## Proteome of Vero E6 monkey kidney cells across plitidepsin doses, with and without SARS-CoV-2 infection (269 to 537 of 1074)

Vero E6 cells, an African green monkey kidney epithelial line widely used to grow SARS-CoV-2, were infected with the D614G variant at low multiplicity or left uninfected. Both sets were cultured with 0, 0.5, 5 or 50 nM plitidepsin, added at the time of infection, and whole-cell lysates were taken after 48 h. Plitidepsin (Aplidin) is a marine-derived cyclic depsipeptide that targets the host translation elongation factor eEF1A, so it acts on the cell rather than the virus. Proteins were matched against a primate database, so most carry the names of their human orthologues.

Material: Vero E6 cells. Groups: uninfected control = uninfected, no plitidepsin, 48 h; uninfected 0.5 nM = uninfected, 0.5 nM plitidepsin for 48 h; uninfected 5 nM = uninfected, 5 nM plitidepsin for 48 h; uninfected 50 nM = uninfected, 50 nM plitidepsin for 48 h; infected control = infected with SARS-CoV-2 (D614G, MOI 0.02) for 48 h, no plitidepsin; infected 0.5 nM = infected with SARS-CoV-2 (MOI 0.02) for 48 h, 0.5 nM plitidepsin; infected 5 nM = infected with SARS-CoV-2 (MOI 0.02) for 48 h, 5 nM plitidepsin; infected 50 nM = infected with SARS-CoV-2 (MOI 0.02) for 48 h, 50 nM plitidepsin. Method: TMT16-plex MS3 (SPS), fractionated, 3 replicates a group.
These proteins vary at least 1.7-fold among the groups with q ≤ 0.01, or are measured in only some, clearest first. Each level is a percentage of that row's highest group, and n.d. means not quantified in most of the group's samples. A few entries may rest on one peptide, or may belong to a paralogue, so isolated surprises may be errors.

Gene,Protein,Matched species,uninfected control,uninfected 0.5 nM,uninfected 5 nM,uninfected 50 nM,infected control,infected 0.5 nM,infected 5 nM,infected 50 nM
TPRN,Taperin,Homo sapiens,98,100,75,45,68,75,68,62
CHEK1,Serine/threonine-protein kinase Chk1,Homo sapiens,51,49,64,64,98,100,97,56
GAB1,GRB2-associated-binding protein 1,Homo sapiens,45,48,50,88,60,60,90,100
STON2,Stonin-2,Homo sapiens,97,100,68,51,39,37,40,55
SLIT2,Slit homolog 2 protein,Homo sapiens,85,92,100,49,58,65,51,29
ALAS1,"5-aminolevulinate synthase, non-specific, mitochondrial",Homo sapiens,69,64,62,47,98,100,79,42
SH3RF1,E3 ubiquitin-protein ligase SH3RF1,Pongo abelii,47,49,43,97,65,68,79,100
PLA2R1,Secretory phospholipase A2 receptor,Pongo abelii,90,100,73,32,55,49,42,32
STAT4,Signal transducer and activator of transcription 4,Homo sapiens,92,95,100,41,59,60,44,42
ZNF618,Zinc finger protein 618,Homo sapiens,98,100,82,47,54,51,59,49
MICAL3,[F-actin]-monooxygenase MICAL3,Homo sapiens,50,51,60,100,75,70,80,97
TK1,"Thymidine kinase, cytosolic",Homo sapiens,37,43,46,44,93,100,61,40
PBXIP1,Pre-B-cell leukemia transcription factor-interacting protein 1,Homo sapiens,100,98,83,55,51,53,49,52
GHDC,GH3 domain-containing protein,Homo sapiens,82,100,90,51,48,47,45,48
FAR1,Fatty acyl-CoA reductase 1,Homo sapiens,47,57,59,29,76,100,62,32
SPATS2L,SPATS2-like protein,Homo sapiens,94,100,80,74,43,43,38,50
KDM5C,Lysine-specific demethylase 5C,Homo sapiens,94,98,100,53,85,84,81,40
RNF11,RING finger protein 11,Homo sapiens,44,39,48,70,47,50,62,100
TPMT,Thiopurine S-methyltransferase,Chlorocebus sabaeus,98,100,89,65,60,58,50,67
CHD6,Chromodomain-helicase-DNA-binding protein 6,Homo sapiens,88,100,73,55,48,53,49,39
AURKA,Aurora kinase A,Homo sapiens,36,37,31,59,93,100,61,41
NDC80,Kinetochore protein NDC80 homolog,Macaca fascicularis,84,83,83,52,100,93,67,37
CLPX,"ATP-dependent clpX-like chaperone, mitochondrial",Homo sapiens,100,100,98,66,79,77,71,54
ACSM3,"Acyl-coenzyme A synthetase ACSM3, mitochondrial",Homo sapiens,100,95,68,58,45,36,43,48
CHURC1,Protein Churchill,Homo sapiens,74,66,100,53,49,62,48,34
PDK2,"[Pyruvate dehydrogenase (acetyl-transferring)] kinase isozyme 2, mitochondrial",Homo sapiens,100,89,96,44,65,69,48,34
FRMD6,FERM domain-containing protein 6,Homo sapiens,42,45,44,100,58,59,61,88
PAX6,Paired box protein Pax-6,Homo sapiens,100,94,91,54,54,59,50,41
WWC2,Protein WWC2,Homo sapiens,52,50,60,100,98,95,99,87
EEF2,Elongation factor 2,Homo sapiens,55,52,57,69,90,94,100,73
MCM10,Protein MCM10 homolog,Homo sapiens,39,43,44,98,90,96,100,55
LRRC49,Leucine-rich repeat-containing protein 49,Homo sapiens,97,100,71,40,82,76,54,43
IGSF8,Immunoglobulin superfamily member 8,Homo sapiens,84,100,96,35,77,93,62,38
PBK,Lymphokine-activated killer T-cell-originated protein kinase,Homo sapiens,43,49,41,53,100,92,70,53
RASL11A,Ras-like protein family member 11A,Homo sapiens,88,100,76,27,45,50,58,57
MCPH1,Microcephalin,Gorilla gorilla,41,41,50,78,86,94,100,94
MAP2K6,Dual specificity mitogen-activated protein kinase kinase 6,Homo sapiens,76,100,45,32,36,31,34,46
NUF2,Kinetochore protein Nuf2,Homo sapiens,93,85,89,41,94,100,61,32
DNA2,DNA replication ATP-dependent helicase/nuclease DNA2,Homo sapiens,32,39,48,35,92,100,77,36
PTPRG,Receptor-type tyrosine-protein phosphatase gamma,Homo sapiens,92,86,100,39,61,63,59,43
SIL1,Nucleotide exchange factor SIL1,Homo sapiens,100,100,93,51,59,61,49,43
GLUL,Glutamine synthetase,Homo sapiens,86,100,86,42,56,59,46,34
LRRC41,Leucine-rich repeat-containing protein 41,Homo sapiens,88,90,100,51,95,95,81,44
ECT2,Protein ECT2,Homo sapiens,39,46,43,57,100,92,75,39
HLTF,Helicase-like transcription factor,Homo sapiens,96,100,94,65,93,94,65,47
SPTLC2,Serine palmitoyltransferase 2,Homo sapiens,62,65,71,51,100,99,89,61
RPL3,Large ribosomal subunit protein uL3,Homo sapiens,50,49,58,100,62,59,67,78
JAG1,Protein jagged-1,Homo sapiens,59,67,100,34,29,24,27,35
MTHFD2,"Bifunctional methylenetetrahydrofolate dehydrogenase/cyclohydrolase, mitochondrial",Homo sapiens,55,57,48,63,100,91,91,67
BHLHE40,Class E basic helix-loop-helix protein 40,Pongo abelii,80,78,100,70,44,45,49,57
IFT27,Intraflagellar transport protein 27 homolog,Homo sapiens,80,100,82,35,51,56,47,37
EEF2K,Eukaryotic elongation factor 2 kinase,Homo sapiens,89,93,78,37,100,93,72,32
PHC2,Polyhomeotic-like protein 2,Homo sapiens,60,54,64,91,88,89,100,94
EIF2AK3,Eukaryotic translation initiation factor 2-alpha kinase 3,Homo sapiens,43,44,59,100,52,57,72,92
GOLM2,Protein GOLM2,Homo sapiens,90,86,100,43,42,46,45,44
ADAMTS1,A disintegrin and metalloproteinase with thrombospondin motifs 1,Homo sapiens,100,92,65,56,61,59,58,44
ZFAND5,AN1-type zinc finger protein 5,Homo sapiens,35,38,38,41,68,91,100,36
CA2,Carbonic anhydrase 2,Homo sapiens,95,100,72,65,53,50,52,58
CPNE8,Copine-8,Homo sapiens,54,51,52,72,83,86,100,93
DERPC,Decreased expression in renal and prostate cancer protein,Homo sapiens,98,78,100,67,52,60,37,30
GSDME,Gasdermin-E,Homo sapiens,100,89,89,51,49,44,48,55
CGGBP1,CGG triplet repeat-binding protein 1,Homo sapiens,100,100,91,62,53,54,38,62
ADAM10,Disintegrin and metalloproteinase domain-containing protein 10,Homo sapiens,91,94,100,58,64,61,55,52
CTIF,CBP80/20-dependent translation initiation factor,Homo sapiens,47,41,36,77,75,67,92,100
HMGN2,Non-histone chromosomal protein HMG-17,Homo sapiens,79,100,51,59,29,30,30,26
SEMA4B,Semaphorin-4B,Homo sapiens,98,100,96,50,80,93,47,38
MT1E,Metallothionein-1E,Homo sapiens,83,100,74,45,25,31,27,28
ANTXR2,Anthrax toxin receptor 2,Homo sapiens,49,51,43,42,100,98,86,35
HMGA2,High mobility group protein HMGI-C,Homo sapiens,100,71,56,62,45,41,29,41
C1orf198,Uncharacterized protein C1orf198,Homo sapiens,45,45,34,100,60,47,67,66
SLC4A7,Sodium bicarbonate cotransporter 3,Homo sapiens,44,50,52,87,100,97,94,80
CDKN1B,Cyclin-dependent kinase inhibitor 1B,Homo sapiens,100,87,77,50,32,41,70,61
ITGB5,Integrin beta-5,Papio cynocephalus,78,100,86,42,68,63,50,30
CHCHD2,Coiled-coil-helix-coiled-coil-helix domain-containing protein 2,Homo sapiens,99,91,84,61,80,100,60,28
BTD,Biotinidase,Homo sapiens,100,97,97,41,64,66,36,41
CERCAM,Inactive glycosyltransferase 25 family member 3,Homo sapiens,77,100,62,40,59,54,48,34
SLC44A2,Choline transporter-like protein 2,Homo sapiens,94,100,82,38,53,49,47,44
DSP,Desmoplakin,Homo sapiens,100,85,65,36,56,49,34,29
NIFK,MKI67 FHA domain-interacting nucleolar phosphoprotein,Homo sapiens,53,48,59,100,70,72,71,85
RRP15,RRP15-like protein,Homo sapiens,37,43,48,100,66,65,75,78
CTTNBP2,Cortactin-binding protein 2,Chlorocebus sabaeus,97,100,88,53,55,48,44,51
STEAP3,Metalloreductase STEAP3,Homo sapiens,54,46,66,58,94,100,76,61
CTSZ,Cathepsin Z,Homo sapiens,90,100,81,49,47,44,44,50
CLIP4,CAP-Gly domain-containing linker protein 4,Homo sapiens,54,57,66,29,96,100,59,35
SLC3A2,Amino acid transporter heavy chain SLC3A2,Homo sapiens,50,48,54,92,97,100,85,87
DUSP3,Dual specificity protein phosphatase 3,Homo sapiens,61,48,65,73,70,77,90,100
SRFBP1,Serum response factor-binding protein 1,Homo sapiens,50,48,55,98,66,65,77,100
WWC1,Protein KIBRA,Homo sapiens,100,95,83,57,76,73,50,59
PAX8,Paired box protein Pax-8,Homo sapiens,57,53,55,49,97,100,62,39
RPL21,Large ribosomal subunit protein eL21,Homo sapiens,52,52,64,100,63,64,73,82
RAD18,E3 ubiquitin-protein ligase RAD18,Homo sapiens,25,42,28,98,90,100,94,84
POGLUT2,Protein O-glucosyltransferase 2,Homo sapiens,85,100,74,55,47,42,42,50
BTBD2,BTB/POZ domain-containing protein 2,Homo sapiens,93,100,100,42,44,32,34,39
SEMA4C,Semaphorin-4C,Homo sapiens,93,93,100,51,59,57,60,39
SHROOM2,Protein Shroom2,Homo sapiens,95,100,76,69,55,52,58,73
SERINC1,Serine incorporator 1,Homo sapiens,85,100,78,64,55,54,50,48
TM7SF3,Transmembrane 7 superfamily member 3,Homo sapiens,73,84,100,58,41,34,40,38
PDSS2,All trans-polyprenyl-diphosphate synthase PDSS2,Homo sapiens,100,97,98,43,75,88,74,57
TXLNG,Gamma-taxilin,Homo sapiens,55,49,59,81,70,72,94,100
DPYD,Dihydropyrimidine dehydrogenase [NADP(+)],Homo sapiens,93,100,61,38,70,59,54,40
ADAM17,Disintegrin and metalloproteinase domain-containing protein 17,Homo sapiens,81,93,100,49,63,66,61,40
SHKBP1,SH3KBP1-binding protein 1,Homo sapiens,100,90,96,51,66,65,50,46
PLEKHH2,Pleckstrin homology domain-containing family H member 2,Homo sapiens,53,59,61,66,99,100,85,59
GLB1,Beta-galactosidase,Homo sapiens,92,100,97,50,33,52,29,50
PARP12,Protein mono-ADP-ribosyltransferase PARP12,Homo sapiens,50,52,52,59,72,79,100,75
CTSB,Cathepsin B,Macaca fascicularis,100,95,70,49,53,55,53,52
TGM2,Protein-glutamine gamma-glutamyltransferase 2,Homo sapiens,100,100,86,55,71,69,55,54
KIF23,Kinesin-like protein KIF23,Homo sapiens,41,40,39,53,91,100,73,43
LARP4,La-related protein 4,Homo sapiens,47,52,47,100,78,78,91,93
DNAAF3,Dynein axonemal assembly factor 3,Macaca fascicularis,95,100,90,42,48,37,43,39
PDZK1,Na(+)/H(+) exchange regulatory cofactor NHE-RF3,Homo sapiens,91,100,74,80,47,53,51,77
ARMC9,LisH domain-containing protein ARMC9,Homo sapiens,97,100,97,43,85,97,84,60
SMPD3,Sphingomyelin phosphodiesterase 3,Homo sapiens,98,100,75,47,57,56,48,45
SYT1,Synaptotagmin-1,Homo sapiens,41,41,38,54,100,96,76,63
PCDH7,Protocadherin-7,Homo sapiens,86,98,90,28,89,100,58,26
PFKFB2,"6-phosphofructo-2-kinase/fructose-2,6-bisphosphatase 2",Homo sapiens,56,58,69,99,84,86,100,99
HBB,Hemoglobin subunit beta,Ateles geoffroyi,49,35,38,60,77,100,54,58
HMOX1,Heme oxygenase 1,Pongo abelii,74,66,70,39,79,100,82,51
DNMT3A,DNA (cytosine-5)-methyltransferase 3A,Homo sapiens,85,100,62,47,64,63,50,41
L1CAM,Neural cell adhesion molecule L1,Homo sapiens,100,65,90,39,92,69,61,31
CETN2,Centrin-2,Homo sapiens,100,99,77,39,67,69,49,36
GNL2,Nucleolar GTP-binding protein 2,Homo sapiens,52,65,71,92,98,100,100,74
SEMA4D,Semaphorin-4D,Homo sapiens,81,100,68,28,38,44,34,38
WBP2,WW domain-binding protein 2,Homo sapiens,98,65,54,30,100,90,71,54
NCSTN,Nicastrin,Homo sapiens,98,100,83,46,63,55,48,34
CTSL,Procathepsin L,Chlorocebus sabaeus,88,100,82,57,50,52,50,52
HECTD1,E3 ubiquitin-protein ligase HECTD1,Homo sapiens,45,50,54,66,78,80,100,68
ALB,Albumin,Pongo abelii,59,35,36,30,63,100,56,31
PLD1,Phospholipase D1,Homo sapiens,78,100,79,47,54,54,46,42
CD81,CD81 antigen,Chlorocebus sabaeus,81,95,100,44,70,81,56,45
RPS23,Small ribosomal subunit protein uS12,Homo sapiens,52,59,66,100,61,59,66,79
ECHDC3,"Enoyl-CoA hydratase domain-containing protein 3, mitochondrial",Homo sapiens,100,98,72,43,55,60,50,73
CTPS1,CTP synthase 1,Homo sapiens,55,56,61,100,93,95,91,90
FHL2,Four and a half LIM domains protein 2,Homo sapiens,45,48,47,91,94,86,100,97
RRP8,Ribosomal RNA-processing protein 8,Homo sapiens,38,49,49,94,71,67,76,100
DNAJC6,Auxilin,Homo sapiens,90,100,76,50,65,60,50,48
ASNS,Asparagine synthetase [glutamine-hydrolyzing],Pongo abelii,57,57,55,85,94,94,89,100
GPSM2,G-protein-signaling modulator 2,Homo sapiens,83,100,70,49,64,61,61,33
NUCB1,Nucleobindin-1,Homo sapiens,99,100,94,53,70,71,65,64
UNC13D,Protein unc-13 homolog D,Homo sapiens,89,100,77,48,65,71,49,46
SORT1,Sortilin,Homo sapiens,97,98,93,40,100,83,61,42
EPHB2,Ephrin type-B receptor 2,Homo sapiens,51,58,81,92,97,100,86,74
CEBPB,CCAAT/enhancer-binding protein beta,Homo sapiens,100,86,89,66,43,45,45,67
GPX4,Phospholipid hydroperoxide glutathione peroxidase,Homo sapiens,54,53,50,83,58,58,65,100
AHDC1,Transcription factor Gibbin,Homo sapiens,93,100,87,44,57,66,55,30
ADD3,Gamma-adducin,Homo sapiens,85,100,69,58,54,54,44,51
DDX56,Probable ATP-dependent RNA helicase DDX56,Homo sapiens,50,52,59,100,76,74,88,99
DLG5,Disks large homolog 5,Homo sapiens,69,67,63,57,98,100,95,67
NAV3,Neuron navigator 3,Homo sapiens,42,38,42,79,93,100,96,69
MYO19,Unconventional myosin-XIX,Homo sapiens,82,100,94,89,52,49,48,83
PTPN14,Tyrosine-protein phosphatase non-receptor type 14,Homo sapiens,54,53,54,69,83,81,100,79
RALGPS1,Ras-specific guanine nucleotide-releasing factor RalGPS1,Homo sapiens,98,100,72,37,63,55,40,31
TFAP4,Transcription factor AP-4,Homo sapiens,61,35,51,65,95,100,78,51
UBE2H,Ubiquitin-conjugating enzyme E2 H,Homo sapiens,52,50,63,100,65,68,85,94
CYHR1,Cysteine and histidine-rich protein 1,Homo sapiens,100,95,91,82,50,36,50,55
RBBP8,DNA endonuclease RBBP8,Homo sapiens,86,100,80,38,45,42,40,41
CLUH,Clustered mitochondria protein homolog,Homo sapiens,54,56,64,79,96,96,100,80
HMCES,Abasic site processing protein HMCES,Homo sapiens,100,89,94,54,73,86,73,47
JMJD6,Bifunctional arginine demethylase and lysyl-hydroxylase JMJD6,Homo sapiens,46,46,45,67,60,59,100,80
CEP95,Centrosomal protein of 95 kDa,Homo sapiens,47,44,43,97,63,63,75,100
RAD51,DNA repair protein RAD51 homolog 1,Homo sapiens,47,50,24,64,100,98,91,55
PABPC1,Polyadenylate-binding protein 1,Homo sapiens,51,53,54,98,75,82,89,100
WDR91,WD repeat-containing protein 91,Pongo abelii,87,100,75,58,60,60,51,59
GZF1,GDNF-inducible zinc finger protein 1,Homo sapiens,51,54,56,71,72,68,95,100
PKD2,Polycystin-2,Homo sapiens,98,100,86,56,66,69,55,56
IRS2,Insulin receptor substrate 2,Homo sapiens,53,60,69,77,97,100,98,55
KIF20A,Kinesin-like protein KIF20A,Homo sapiens,46,45,52,57,99,100,79,49
MAN2B1,Lysosomal alpha-mannosidase,Macaca fascicularis,100,92,74,50,54,57,47,53
GRAMD1A,Protein Aster-A,Homo sapiens,46,48,46,51,80,69,100,78
OGT,UDP-N-acetylglucosamine--peptide N-acetylglucosaminyltransferase 110 kDa subunit,Homo sapiens,68,69,78,52,96,100,74,47
RBL2,Retinoblastoma-like protein 2,Homo sapiens,90,100,76,40,46,23,47,36
CELF1,CUGBP Elav-like family member 1,Pongo abelii,36,35,47,100,65,58,83,94
RECQL5,ATP-dependent DNA helicase Q5,Homo sapiens,89,100,74,46,50,47,41,38
GLG1,Golgi apparatus protein 1,Homo sapiens,85,85,100,53,70,65,54,48
FAM234B,Protein FAM234B,Homo sapiens,38,47,51,65,100,93,66,67
PCDH1,Protocadherin-1,Homo sapiens,93,77,100,50,45,34,39,22
RETSAT,"All-trans-retinol 13,14-reductase",Macaca fascicularis,100,86,91,60,66,66,53,56
VCAN,Versican core protein,Macaca nemestrina,81,100,56,27,32,39,25,27
DNAJA3,"DnaJ homolog subfamily A member 3, mitochondrial",Homo sapiens,64,58,54,76,77,77,100,96
WDR43,WD repeat-containing protein 43,Homo sapiens,55,50,56,73,89,82,100,79
GLA,Alpha-galactosidase A,Homo sapiens,100,93,84,57,63,61,51,58
SARG,Specifically androgen-regulated gene protein,Homo sapiens,35,37,32,100,49,56,73,92
KIFC1,Kinesin-like protein KIFC1,Homo sapiens,49,51,46,74,99,100,92,52
PTPRU,Receptor-type tyrosine-protein phosphatase U,Homo sapiens,68,88,82,100,54,51,44,75
PTPRK,Receptor-type tyrosine-protein phosphatase kappa,Homo sapiens,89,90,100,57,55,57,61,55
SLC2A1,"Solute carrier family 2, facilitated glucose transporter member 1",Homo sapiens,46,42,45,48,100,87,62,38
NHERF1,Na(+)/H(+) exchange regulatory cofactor NHE-RF1,Macaca fascicularis,100,97,87,67,53,54,54,68
TOP2A,DNA topoisomerase 2-alpha,Homo sapiens,40,42,37,67,91,100,64,40
ATF7,Cyclic AMP-dependent transcription factor ATF-7,Pongo abelii,100,97,88,70,60,61,45,61
TACC3,Transforming acidic coiled-coil-containing protein 3,Homo sapiens,53,56,55,76,100,100,96,73
LRP2,Low-density lipoprotein receptor-related protein 2,Homo sapiens,91,100,67,37,41,42,40,42
CNPY3,Protein canopy homolog 3,Homo sapiens,100,76,65,49,54,52,40,35
NMD3,60S ribosomal export protein NMD3,Pongo abelii,56,55,58,78,97,100,99,77
IREB2,Iron-responsive element-binding protein 2,Homo sapiens,53,51,46,31,48,52,100,55
PLOD2,"Procollagen-lysine,2-oxoglutarate 5-dioxygenase 2",Homo sapiens,96,100,77,47,66,79,55,48
SLC67A1,Solute carrier family 67 member A1,Homo sapiens,100,88,87,54,59,45,45,57
DENND2B,DENN domain-containing protein 2B,Homo sapiens,78,82,100,71,88,96,88,52
ITIH3,Inter-alpha-trypsin inhibitor heavy chain H3,Pongo abelii,39,34,40,43,79,100,98,47
FKBP8,Peptidyl-prolyl cis-trans isomerase FKBP8,Homo sapiens,82,100,88,50,69,79,64,50
ABTB2,Ankyrin repeat and BTB/POZ domain-containing protein 2,Homo sapiens,45,48,54,100,64,61,68,88
EPB41L4B,Band 4.1-like protein 4B,Homo sapiens,89,100,75,37,60,49,49,61
NAGA,Alpha-N-acetylgalactosaminidase,Homo sapiens,100,99,74,52,62,55,47,61
JADE3,Protein Jade-3,Homo sapiens,90,100,73,49,57,51,50,53
ZFP36L1,mRNA decay activator protein ZFP36L1,Homo sapiens,57,51,40,100,61,57,75,95
RAB12,Ras-related protein Rab-12,Homo sapiens,47,49,51,56,77,75,100,76
SMARCA2,SWI/SNF-related matrix-associated actin-dependent regulator of chromatin subfamily A member 2,Homo sapiens,93,100,85,58,61,55,59,54
CHORDC1,Cysteine and histidine-rich domain-containing protein 1,Macaca fascicularis,58,55,77,88,92,86,100,86
ANKRD52,Serine/threonine-protein phosphatase 6 regulatory ankyrin repeat subunit C,Homo sapiens,52,57,60,46,100,97,90,57
TCEAL4,Transcription elongation factor A protein-like 4,Pongo abelii,100,100,79,81,62,57,51,70
TCAF1,TRPM8 channel-associated factor 1,Pongo abelii,97,99,100,47,96,92,98,49
GGT1,Glutathione hydrolase 1 proenzyme,Homo sapiens,100,64,58,43,99,70,42,29
DAG1,Dystroglycan 1,Homo sapiens,100,98,84,46,86,90,62,42
JADE2,E3 ubiquitin-protein ligase Jade-2,Homo sapiens,83,100,79,59,51,50,47,43
WDR74,WD repeat-containing protein 74,Homo sapiens,51,54,59,78,91,100,89,71
KDM3B,Lysine-specific demethylase 3B,Homo sapiens,95,100,94,63,64,63,61,56
IRF2BPL,Probable E3 ubiquitin-protein ligase IRF2BPL,Homo sapiens,55,24,44,79,79,100,86,97
TPT1,Translationally-controlled tumor protein,Homo sapiens,51,55,60,73,73,90,100,100
NDFIP2,NEDD4 family-interacting protein 2,Homo sapiens,53,48,58,81,81,80,100,77
EPDR1,Mammalian ependymin-related protein 1,Macaca fascicularis,97,100,85,58,48,51,45,55
TYMS,Thymidylate synthase,Homo sapiens,60,49,60,43,100,99,75,52
PDLIM4,PDZ and LIM domain protein 4,Homo sapiens,49,61,57,80,91,100,87,85
GNB2L1,Small ribosomal subunit protein RACK1,Homo sapiens,59,57,74,100,78,82,88,85
DNAJA2,DnaJ homolog subfamily A member 2,Homo sapiens,63,57,62,79,92,100,100,93
ATF7IP,Activating transcription factor 7-interacting protein 1,Homo sapiens,96,100,98,47,91,81,59,41
CDK17,Cyclin-dependent kinase 17,Homo sapiens,63,51,60,76,84,83,100,89
HDAC5,Histone deacetylase 5,Homo sapiens,89,100,82,49,67,61,53,50
LONP2,"Lon protease homolog 2, peroxisomal",Homo sapiens,100,92,86,42,59,61,57,38
CDCA3,Cell division cycle-associated protein 3,Homo sapiens,46,52,57,78,98,100,83,49
INCENP,Inner centromere protein,Homo sapiens,45,52,42,67,100,98,93,55
SLC1A4,Neutral amino acid transporter A,Homo sapiens,49,62,54,76,99,100,65,82
ANK3,Ankyrin-3,Homo sapiens,89,100,82,72,59,57,60,69
GPT2,Alanine aminotransferase 2,Homo sapiens,82,99,59,44,100,71,40,44
ZEB1,Zinc finger E-box-binding homeobox 1,Homo sapiens,47,48,65,100,65,64,72,81
TRIM56,E3 ubiquitin-protein ligase TRIM56,Homo sapiens,55,56,61,100,89,78,95,87
GYG1,Glycogenin-1,Homo sapiens,46,33,52,69,98,97,100,77
POLR1E,DNA-directed RNA polymerase I subunit RPA49,Homo sapiens,64,55,64,96,83,86,97,100
CHCHD5,Coiled-coil-helix-coiled-coil-helix domain-containing protein 5,Homo sapiens,100,89,87,39,77,73,67,40
ESPL1,Separin,Homo sapiens,47,47,46,53,94,100,69,32
DDX24,ATP-dependent RNA helicase DDX24,Homo sapiens,52,46,55,84,96,96,100,86
MKS1,Tectonic-like complex member MKS1,Homo sapiens,92,100,68,43,60,43,45,39
RTF2,Replication termination factor 2,Macaca fascicularis,94,100,80,58,67,63,55,39
RPL23,Large ribosomal subunit protein uL14,Homo sapiens,55,54,69,100,65,60,73,81
EIF3F,Eukaryotic translation initiation factor 3 subunit F,Homo sapiens,53,55,66,82,76,84,100,85
TRMT1,tRNA (guanine(26)-N(2))-dimethyltransferase,Homo sapiens,62,57,82,100,85,87,99,88
CCNB2,G2/mitotic-specific cyclin-B2,Macaca fascicularis,41,45,44,51,93,100,82,35
KIF2C,Kinesin-like protein KIF2C,Homo sapiens,43,38,44,51,100,98,79,45
NCOA3,Nuclear receptor coactivator 3,Homo sapiens,81,100,82,39,57,59,60,55
LSR,Lipolysis-stimulated lipoprotein receptor,Homo sapiens,60,54,71,85,79,76,100,83
OSBPL3,Oxysterol-binding protein-related protein 3,Homo sapiens,54,60,79,100,57,60,68,78
NEDD4L,E3 ubiquitin-protein ligase NEDD4-like,Homo sapiens,99,100,89,84,56,61,62,79
MCCC2,"Methylcrotonoyl-CoA carboxylase beta chain, mitochondrial",Homo sapiens,91,100,88,58,54,55,52,55
KIF20B,Kinesin-like protein KIF20B,Homo sapiens,53,64,53,64,95,100,78,50
ABHD5,1-acylglycerol-3-phosphate O-acyltransferase ABHD5,Homo sapiens,57,50,38,68,70,80,74,100
MAP2K3,Dual specificity mitogen-activated protein kinase kinase 3,Homo sapiens,50,51,50,83,79,78,90,100
NDST1,Bifunctional heparan sulfate N-deacetylase/N-sulfotransferase 1,Homo sapiens,50,56,72,100,77,75,79,95
MLXIP,MLX-interacting protein,Homo sapiens,47,48,52,87,59,52,68,100
LRRFIP1,Leucine-rich repeat flightless-interacting protein 1,Homo sapiens,65,55,69,89,88,87,100,96
WDR45B,WD repeat domain phosphoinositide-interacting protein 3,Homo sapiens,56,47,54,85,74,75,89,100
PTGFRN,Prostaglandin F2 receptor negative regulator,Homo sapiens,100,100,95,56,78,71,60,53
RPL8,Large ribosomal subunit protein uL2,Homo sapiens,56,52,60,100,62,60,71,83
TGFBR1,TGF-beta receptor type-1,Homo sapiens,84,81,100,73,61,59,57,41
DNASE1L1,Deoxyribonuclease-1-like 1,Chlorocebus sabaeus,96,100,99,50,85,91,83,48
GTPBP4,GTP-binding protein 4,Homo sapiens,59,56,69,100,84,83,94,89
NAA15,"N-alpha-acetyltransferase 15, NatA auxiliary subunit",Homo sapiens,53,59,70,91,89,95,97,100
AXL,Tyrosine-protein kinase receptor UFO,Homo sapiens,52,52,78,100,73,68,62,66
N4BP2,NEDD4-binding protein 2,Homo sapiens,90,100,70,51,66,69,61,48
NIP7,60S ribosome subunit biogenesis protein NIP7 homolog,Homo sapiens,54,62,59,89,81,81,95,100
SREBF1,Sterol regulatory element-binding protein 1,Homo sapiens,90,100,96,67,46,46,55,67
GABARAPL2,Gamma-aminobutyric acid receptor-associated protein-like 2,Homo sapiens,51,53,41,53,88,100,79,54